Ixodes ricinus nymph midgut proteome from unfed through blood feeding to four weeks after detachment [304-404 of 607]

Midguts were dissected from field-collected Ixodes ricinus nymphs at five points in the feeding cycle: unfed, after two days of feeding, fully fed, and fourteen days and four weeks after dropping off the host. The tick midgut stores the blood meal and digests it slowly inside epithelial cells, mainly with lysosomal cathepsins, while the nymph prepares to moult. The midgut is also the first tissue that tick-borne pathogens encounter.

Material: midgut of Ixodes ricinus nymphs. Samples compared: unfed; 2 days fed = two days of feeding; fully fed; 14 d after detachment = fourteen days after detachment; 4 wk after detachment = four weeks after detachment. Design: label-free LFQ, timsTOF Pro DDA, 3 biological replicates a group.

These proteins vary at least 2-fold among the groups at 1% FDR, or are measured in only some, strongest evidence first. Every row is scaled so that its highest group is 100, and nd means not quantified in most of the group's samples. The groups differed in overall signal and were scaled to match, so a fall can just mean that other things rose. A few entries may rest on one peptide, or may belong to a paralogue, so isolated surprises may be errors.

40S ribosomal protein S30 (V5HHG8): unfed = 37, 2 days fed = 100, fully fed = nd, 14 d after detachment = nd, 4 wk after detachment = nd; putative cell adhesion molecule - signalP detected SAMPLES: mean_LFQ_UF_n-20, mean_LFQ_2D_n-21, mean_LFQ_FF_n-21, mean_LFQ_14AD_n-22, mean_LFQ_4wAD_n-21 (seqSigP-1028548): unfed = 37, 2 days fed = 54, fully fed = 55, 14 d after detachment = 100, 4 wk after detachment = 84; Irseq_1003330: unfed = 54, 2 days fed = 100, fully fed = 53, 14 d after detachment = 31, 4 wk after detachment = 25; Putative 16 kDa thioredoxion (A0A0K8RA69): unfed = 95, 2 days fed = 52, fully fed = 31, 14 d after detachment = 54, 4 wk after detachment = 100; Translationally-controlled tumor protein homolog (A0A0K8R9F2): unfed = 28, 2 days fed = 100, fully fed = 58, 14 d after detachment = 70, 4 wk after detachment = 56; seqSigP-699861: unfed = 82, 2 days fed = 30, fully fed = 75, 14 d after detachment = 63, 4 wk after detachment = 100; putative polyc-binding alphacp-1 SAMPLES: mean_LFQ_UF_n-18, mean_LFQ_2D_n-19, mean_LFQ_FF_n-18, mean_LFQ_4wAD_n-17 (Irseq_871816): unfed = 38, 2 days fed = 100, fully fed = 32, 14 d after detachment = nd, 4 wk after detachment = 20; 26S proteasome non-ATPase regulatory subunit 2 (V5HKA2): unfed = nd, 2 days fed = nd, fully fed = 30, 14 d after detachment = 91, 4 wk after detachment = 100; Putative 60s ribosomal protein (V5I3G6): unfed = 58, 2 days fed = 100, fully fed = 28, 14 d after detachment = nd, 4 wk after detachment = nd; Cytochrome b-c1 complex subunit 6 (A0A0K8R8C9): unfed = nd, 2 days fed = 100, fully fed = 21, 14 d after detachment = nd, 4 wk after detachment = nd; Protein transport protein Sec61 subunit beta (V5HX21): unfed = 100, 2 days fed = 96, fully fed = 35, 14 d after detachment = 39, 4 wk after detachment = nd; Histone H4 (Irseq_914913): unfed = 100, 2 days fed = 28, fully fed = 45, 14 d after detachment = 34, 4 wk after detachment = 93; putative glucosidase ii catalytic alpha subunit - signalP detected SAMPLES: mean_LFQ_FF_n-18, mean_LFQ_14AD_n-18, mean_LFQ_4wAD_n-20 (seqSigP-853679): unfed = nd, 2 days fed = nd, fully fed = 20, 14 d after detachment = 71, 4 wk after detachment = 100; putative animal-type fatty acid synthase, partial (JAP72916.1): unfed = nd, 2 days fed = 30, fully fed = 100, 14 d after detachment = 65, 4 wk after detachment = 47; HECT-type E3 ubiquitin transferase (A0A6B0VH89): unfed = 52, 2 days fed = 100, fully fed = 30, 14 d after detachment = nd, 4 wk after detachment = nd; putative cystathionine beta-lyases/cystathionine gamma-synthase SAMPLES: mean_LFQ_UF_n-19, mean_LFQ_FF_n-21, mean_LFQ_14AD_n-20, mean_LFQ_4wAD_n-20 (Irseq_1243509): unfed = 24, 2 days fed = nd, fully fed = 56, 14 d after detachment = 100, 4 wk after detachment = 41; putative retinal pigment epithelial membrane protein - probable fragment - signalP detected SAMPLES: mean_LFQ_FF_n-17, mean_LFQ_14AD_n-18, mean_LFQ_4wAD_n-18 (seqSigP-1066221): unfed = nd, 2 days fed = nd, fully fed = 23, 14 d after detachment = 100, 4 wk after detachment = 47; Putative 26s proteasome regulatory complex atpase rpt5 (V5HH33): unfed = 88, 2 days fed = 69, fully fed = 34, 14 d after detachment = 73, 4 wk after detachment = 100; Putative beta-spectrin (V5HC54): unfed = 86, 2 days fed = 41, fully fed = 100, 14 d after detachment = 88, 4 wk after detachment = 93; Putative alpha crystallins (V5HGY8): unfed = 97, 2 days fed = 100, fully fed = 34, 14 d after detachment = 80, 4 wk after detachment = 95; putative mitochondrial import inner membrane translocase SAMPLES: mean_LFQ_UF_n-19, mean_LFQ_2D_n-20, mean_LFQ_FF_n-18 (Irseq_780799): unfed = 49, 2 days fed = 100, fully fed = 30, 14 d after detachment = nd, 4 wk after detachment = nd; putative 60s ribosomal protein l7ae SAMPLES: mean_LFQ_UF_n-19, mean_LFQ_2D_n-19, mean_LFQ_FF_n-19, mean_LFQ_4wAD_n-17 (Irseq_700945): unfed = 90, 2 days fed = 100, fully fed = 78, 14 d after detachment = nd, 4 wk after detachment = 30; Putative diacetyl reductase/l-xylulose reductase (A0A0K8RFP6): unfed = 30, 2 days fed = nd, fully fed = 100, 14 d after detachment = 82, 4 wk after detachment = 54; putative acetyl-coa hydrolase SAMPLES: mean_LFQ_UF_n-19, mean_LFQ_FF_n-17, mean_LFQ_14AD_n-17, mean_LFQ_4wAD_n-19 (Irseq_968584): unfed = 64, 2 days fed = nd, fully fed = 25, 14 d after detachment = 40, 4 wk after detachment = 100; Protein-ribulosamine 3-kinase (V5H783): unfed = nd, 2 days fed = nd, fully fed = 29, 14 d after detachment = 100, 4 wk after detachment = 35; putative dihydropteridine reductase dhpr/qdpr SAMPLES: mean_LFQ_UF_n-18, mean_LFQ_FF_n-20, mean_LFQ_14AD_n-20, mean_LFQ_4wAD_n-20 (Irseq_686704): unfed = 23, 2 days fed = nd, fully fed = 66, 14 d after detachment = 91, 4 wk after detachment = 100; Moesin/ezrin/radixin homolog 1 (A0A090XC63): unfed = 34, 2 days fed = 73, fully fed = 100, 14 d after detachment = 30, 4 wk after detachment = 46; Putative signal recognition particle subunit srp68 (V5H377): unfed = nd, 2 days fed = nd, fully fed = 34, 14 d after detachment = 100, 4 wk after detachment = 80; putative heat shock 70 kda protein 5 SAMPLES: mean_LFQ_UF_n-22, mean_LFQ_2D_n-23, mean_LFQ_FF_n-23, mean_LFQ_14AD_n-23, mean_LFQ_4wAD_n-22 (Irseq_680289): unfed = 35, 2 days fed = 95, fully fed = 97, 14 d after detachment = 100, 4 wk after detachment = 63.
putative ubiquitin carboxyl-terminal hydrolase 5, partial (JAP69307.1): unfed = nd, 2 days fed = nd, fully fed = 35, 14 d after detachment = nd, 4 wk after detachment = 100; Putative adhesion-type protein (A0A6B0VFF1): unfed = 100, 2 days fed = 20, fully fed = nd, 14 d after detachment = nd, 4 wk after detachment = nd; Irseq_778231: unfed = 39, 2 days fed = 87, fully fed = 100, 14 d after detachment = 85, 4 wk after detachment = 74; Ribosomal protein L19 (A0A0K8RB01): unfed = 33, 2 days fed = 100, fully fed = nd, 14 d after detachment = nd, 4 wk after detachment = nd; putative cystatin iscys1 - signalP detected SAMPLES: mean_LFQ_FF_n-18, mean_LFQ_14AD_n-20, mean_LFQ_4wAD_n-20 (Irseq_1041634): unfed = nd, 2 days fed = nd, fully fed = 31, 14 d after detachment = 92, 4 wk after detachment = 100; putative alpha-catenin - probable fragment SAMPLES: mean_LFQ_UF_n-20, mean_LFQ_2D_n-19, mean_LFQ_FF_n-19, mean_LFQ_14AD_n-18, mean_LFQ_4wAD_n-19 (Irseq_944464): unfed = 100, 2 days fed = 38, fully fed = 35, 14 d after detachment = 37, 4 wk after detachment = 70; Putative nadh:ubiquinone oxidoreductase ndufs8/23 kDa subunit (A0A0K8RG94): unfed = 75, 2 days fed = 100, fully fed = 27, 14 d after detachment = nd, 4 wk after detachment = nd; putative transcriptional coactivator SAMPLES: mean_LFQ_UF_n-20, mean_LFQ_2D_n-21, mean_LFQ_FF_n-21, mean_LFQ_14AD_n-19, mean_LFQ_4wAD_n-19 (Irseq_832595): unfed = 72, 2 days fed = 92, fully fed = 100, 14 d after detachment = 38, 4 wk after detachment = 41; putative transcriptional regulator dj-1 ixodes ricinus SAMPLES: mean_LFQ_FF_n-18, mean_LFQ_14AD_n-19, mean_LFQ_4wAD_n-20 (Irseq_785923): unfed = nd, 2 days fed = nd, fully fed = 28, 14 d after detachment = 93, 4 wk after detachment = 100; putative myosin alkali light chain protein (JAP75536.1): unfed = 85, 2 days fed = 100, fully fed = 99, 14 d after detachment = 34, 4 wk after detachment = 69; putative alternative splicing factor, partial (JAP70742.1): unfed = 65, 2 days fed = nd, fully fed = 40, 14 d after detachment = 84, 4 wk after detachment = 100; putative aconitate hydratase SAMPLES: mean_LFQ_UF_n-21, mean_LFQ_2D_n-21, mean_LFQ_FF_n-21, mean_LFQ_14AD_n-19, mean_LFQ_4wAD_n-20 (Irseq_995301): unfed = 100, 2 days fed = 59, fully fed = 92, 14 d after detachment = 32, 4 wk after detachment = 53; Irseq_770115: unfed = 46, 2 days fed = 100, fully fed = 36, 14 d after detachment = nd, 4 wk after detachment = nd; putative major intrinsic protein - signalP detected - 5 predicted membrane helices SAMPLES: mean_LFQ_UF_n-18, mean_LFQ_2D_n-19, mean_LFQ_FF_n-18 (seqSigP-640359): unfed = 45, 2 days fed = 100, fully fed = 34, 14 d after detachment = nd, 4 wk after detachment = nd; putative epidermal growth factor receptor kinase substrate SAMPLES: mean_LFQ_UF_n-18, mean_LFQ_2D_n-19, mean_LFQ_FF_n-19 (Irseq_1009453): unfed = 36, 2 days fed = 100, fully fed = 57, 14 d after detachment = nd, 4 wk after detachment = nd; putative malate dehydrogenase (JAP72773.1): unfed = 71, 2 days fed = 45, fully fed = 61, 14 d after detachment = 99, 4 wk after detachment = 100; putative nadh-ubiquinone oxidoreductase ndufs3/30 kda subunit (JAP71938.1): unfed = 70, 2 days fed = 100, fully fed = 33, 14 d after detachment = nd, 4 wk after detachment = nd; Putative secreted protein (A0A0K8R5L2): unfed = nd, 2 days fed = nd, fully fed = 25, 14 d after detachment = 81, 4 wk after detachment = 100; putative protein - signalP detected SAMPLES: mean_LFQ_UF_n-19, mean_LFQ_2D_n-18 (seqSigP-679460): unfed = 100, 2 days fed = 36, fully fed = nd, 14 d after detachment = nd, 4 wk after detachment = nd; putative nad-dependent malate dehydrogenase SAMPLES: mean_LFQ_UF_n-19, mean_LFQ_2D_n-20, mean_LFQ_FF_n-21, mean_LFQ_14AD_n-19, mean_LFQ_4wAD_n-19 (Irseq_1038832): unfed = 37, 2 days fed = 38, fully fed = 100, 14 d after detachment = 39, 4 wk after detachment = 38; putative serine carboxypeptidase - signalP detected SAMPLES: mean_LFQ_FF_n-17, mean_LFQ_14AD_n-17, mean_LFQ_4wAD_n-17 (seqSigP-1043118): unfed = nd, 2 days fed = nd, fully fed = 41, 14 d after detachment = 80, 4 wk after detachment = 100; Putative heat shock protein (V5HFF9): unfed = 42, 2 days fed = 32, fully fed = 51, 14 d after detachment = 92, 4 wk after detachment = 100; Putative catalytic domain of chitin deacetylase-like protein (V5I4H7): unfed = 32, 2 days fed = 100, fully fed = 37, 14 d after detachment = nd, 4 wk after detachment = nd; putative f0f1-type atp synthase beta subunit, partial (JAP71917.1): unfed = 100, 2 days fed = 61, fully fed = 73, 14 d after detachment = 49, 4 wk after detachment = 38; Coiled-coil domain-containing protein 58 (A0A0K8RHU7): unfed = 100, 2 days fed = 92, fully fed = 32, 14 d after detachment = nd, 4 wk after detachment = nd; Putative transcription factor s-ii (A0A131XW33): unfed = 41, 2 days fed = 100, fully fed = nd, 14 d after detachment = nd, 4 wk after detachment = nd; putative eukaryotic translation initiation factor 2a (JAP68799.1): unfed = nd, 2 days fed = 100, fully fed = 38, 14 d after detachment = nd, 4 wk after detachment = nd; Cytidine deaminase (V5HX25): unfed = nd, 2 days fed = 100, fully fed = 36, 14 d after detachment = nd, 4 wk after detachment = nd; Putative vesicle-associated membrane protein 1 vamp-1 synaptobrevin-1 isoform 2 ciona intestinalis (V5HBP8): unfed = 100, 2 days fed = 75, fully fed = 42, 14 d after detachment = nd, 4 wk after detachment = nd.
Putative splicing factor proline-and glutamine-rich (V5HQX6): unfed = 100, 2 days fed = 34, fully fed = 34, 14 d after detachment = nd, 4 wk after detachment = 39; putative talin, partial (JAP72574.1): unfed = 89, 2 days fed = 56, fully fed = 100, 14 d after detachment = 38, 4 wk after detachment = 47; putative ubiquinone oxidoreductase ndufa7/b14.5a subunit (JAP73139.1): unfed = 57, 2 days fed = 100, fully fed = 31, 14 d after detachment = nd, 4 wk after detachment = nd; putative ubiquitin c-terminal hydrolase uchl1 (JAP75317.1): unfed = 100, 2 days fed = 37, fully fed = 42, 14 d after detachment = 57, 4 wk after detachment = nd; Putative sulfotransferase (V5H088): unfed = 100, 2 days fed = 37, fully fed = 40, 14 d after detachment = nd, 4 wk after detachment = nd; putative inactive selenide - probable fragment SAMPLES: mean_LFQ_UF_n-18, mean_LFQ_2D_n-20, mean_LFQ_FF_n-20, mean_LFQ_14AD_n-19, mean_LFQ_4wAD_n-19 (Irseq_976160): unfed = 39, 2 days fed = 82, fully fed = 100, 14 d after detachment = 63, 4 wk after detachment = 81; Uncharacterized protein (A0A6B0U3Q6): unfed = nd, 2 days fed = 45, fully fed = 68, 14 d after detachment = 100, 4 wk after detachment = 71; Putative ventricular cardiac muscle cell development (V5HVD8): unfed = 100, 2 days fed = 54, fully fed = 33, 14 d after detachment = nd, 4 wk after detachment = nd; Pyruvate dehydrogenase E1 component subunit beta (V5HKQ3): unfed = 71, 2 days fed = 35, fully fed = 100, 14 d after detachment = nd, 4 wk after detachment = 35; putative proliferation-associated protein 2g4 SAMPLES: mean_LFQ_UF_n-17, mean_LFQ_2D_n-17, mean_LFQ_FF_n-16 (Irseq_876106): unfed = 100, 2 days fed = 90, fully fed = 40, 14 d after detachment = nd, 4 wk after detachment = nd; Cathepsin C (A8D0K2): unfed = 100, 2 days fed = 79, fully fed = 39, 14 d after detachment = 72, 4 wk after detachment = 78; Glutamine synthetase (V5HHJ9): unfed = 39, 2 days fed = 59, fully fed = 94, 14 d after detachment = 74, 4 wk after detachment = 100; Putative cystatin (cyst1): unfed = nd, 2 days fed = 36, fully fed = 47, 14 d after detachment = 100, 4 wk after detachment = 33; Putative furin-like protease 2 (V5HQ03): unfed = 47, 2 days fed = 100, fully fed = 31, 14 d after detachment = nd, 4 wk after detachment = nd; putative hydroxysteroid dehydrogenase-like protein 2 (JAP69271.1): unfed = 100, 2 days fed = 39, fully fed = 54, 14 d after detachment = 44, 4 wk after detachment = 45; putative signal transduction protein p25, partial (JAP75591.1): unfed = 57, 2 days fed = 100, fully fed = 37, 14 d after detachment = 50, 4 wk after detachment = nd; putative cystatin type 1 SAMPLES: mean_LFQ_UF_n-21, mean_LFQ_2D_n-21, mean_LFQ_FF_n-20, mean_LFQ_14AD_n-21, mean_LFQ_4wAD_n-21 (Irseq_978465): unfed = 100, 2 days fed = 58, fully fed = 41, 14 d after detachment = 94, 4 wk after detachment = 93; putative phosphoribosylformylglycinamidine synthase (JAP72692.1): unfed = 58, 2 days fed = 44, fully fed = 93, 14 d after detachment = 100, 4 wk after detachment = 99; putative dsrna-activated protein kinase inhibitor p58, partial (JAP72087.1): unfed = nd, 2 days fed = 100, fully fed = 39, 14 d after detachment = nd, 4 wk after detachment = nd; putative ribosomal protein l27a (JAP73992.1): unfed = 55, 2 days fed = 100, fully fed = 37, 14 d after detachment = nd, 4 wk after detachment = nd; Isocitrate dehydrogenase (A0A0K8RE08): unfed = 38, 2 days fed = 100, fully fed = nd, 14 d after detachment = nd, 4 wk after detachment = nd; Amine oxidase (V5H5I5): unfed = nd, 2 days fed = nd, fully fed = 36, 14 d after detachment = nd, 4 wk after detachment = 100; putative elongation factor tu mitochondrial (JAP68959.1): unfed = 100, 2 days fed = 86, fully fed = 34, 14 d after detachment = nd, 4 wk after detachment = nd; putative spectrin beta chain (JAB75675.1): unfed = 100, 2 days fed = nd, fully fed = 56, 14 d after detachment = 68, 4 wk after detachment = 39; putative proteasome beta type-7 subunit SAMPLES: mean_LFQ_UF_n-18, mean_LFQ_2D_n-18, mean_LFQ_FF_n-17, mean_LFQ_4wAD_n-18 (Irseq_690542): unfed = 100, 2 days fed = 60, fully fed = 39, 14 d after detachment = nd, 4 wk after detachment = 88; Putative polyc-binding hnrnp-k protein hrb57a/hnrnp (V5GWH6): unfed = 39, 2 days fed = 100, fully fed = nd, 14 d after detachment = nd, 4 wk after detachment = nd; putative splicing factor sc35 SAMPLES: mean_LFQ_UF_n-18, mean_LFQ_2D_n-19, mean_LFQ_FF_n-18 (Irseq_662056): unfed = 42, 2 days fed = 100, fully fed = 28, 14 d after detachment = nd, 4 wk after detachment = nd; putative threonine aldolase SAMPLES: mean_LFQ_FF_n-19, mean_LFQ_14AD_n-17, mean_LFQ_4wAD_n-16 (Irseq_696035): unfed = nd, 2 days fed = nd, fully fed = 100, 14 d after detachment = 49, 4 wk after detachment = 26; Putative glycine rich protein (A0A147BV67): unfed = 32, 2 days fed = nd, fully fed = nd, 14 d after detachment = 75, 4 wk after detachment = 100.
putative ubiquinone oxidoreductase SAMPLES: mean_LFQ_UF_n-19, mean_LFQ_2D_n-18, mean_LFQ_FF_n-18 (Irseq_851241): unfed = 100, 2 days fed = 66, fully fed = 35, 14 d after detachment = nd, 4 wk after detachment = nd; putative calponin (JAP70772.1): unfed = 40, 2 days fed = 100, fully fed = 49, 14 d after detachment = 49, 4 wk after detachment = 41; OCIA domain-containing protein (V5H0J6): unfed = 100, 2 days fed = 25, fully fed = nd, 14 d after detachment = nd, 4 wk after detachment = nd; Twinfilin (V5HE64): unfed = 40, 2 days fed = 70, fully fed = 73, 14 d after detachment = 100, 4 wk after detachment = 61; putative ubiquinone oxidoreductase - probable fragment SAMPLES: mean_LFQ_UF_n-20, mean_LFQ_2D_n-21, mean_LFQ_FF_n-19 (Irseq_654426): unfed = 70, 2 days fed = 100, fully fed = 35, 14 d after detachment = nd, 4 wk after detachment = nd; putative acyl-coa synthetase - signalP detected SAMPLES: mean_LFQ_UF_n-18, mean_LFQ_FF_n-19, mean_LFQ_14AD_n-16 (Irseq_630624): unfed = 40, 2 days fed = nd, fully fed = 100, 14 d after detachment = 23, 4 wk after detachment = nd; putative acyl-coa synthetase family member 4 - probable fragment - signalP detected SAMPLES: mean_LFQ_14AD_n-19, mean_LFQ_4wAD_n-20 (seqSigP-1147025): unfed = nd, 2 days fed = nd, fully fed = nd, 14 d after detachment = 35, 4 wk after detachment = 100; MICOS complex subunit (A0A0K8R833): unfed = 100, 2 days fed = 54, fully fed = 41, 14 d after detachment = nd, 4 wk after detachment = nd; Ir86-1 protein (E5D589): unfed = 87, 2 days fed = 100, fully fed = 31, 14 d after detachment = nd, 4 wk after detachment = nd; putative glycine/serine hydroxymethyltransferase (JAP72861.1): unfed = 47, 2 days fed = nd, fully fed = 100, 14 d after detachment = nd, 4 wk after detachment = 25; putative cytochrome b5 domain-containing protein - signalP detected SAMPLES: mean_LFQ_UF_n-19, mean_LFQ_2D_n-20, mean_LFQ_FF_n-19 (Irseq_927868): unfed = 53, 2 days fed = 100, fully fed = 41, 14 d after detachment = nd, 4 wk after detachment = nd; putative alpha crystallin (JAP71811.1): unfed = nd, 2 days fed = 100, fully fed = 40, 14 d after detachment = nd, 4 wk after detachment = nd; Putative inducible metalloproteinase (A0A147BD52): unfed = nd, 2 days fed = nd, fully fed = nd, 14 d after detachment = 32, 4 wk after detachment = 100; hypothetical protein (JAP75415.1): unfed = 50, 2 days fed = 100, fully fed = nd, 14 d after detachment = nd, 4 wk after detachment = nd.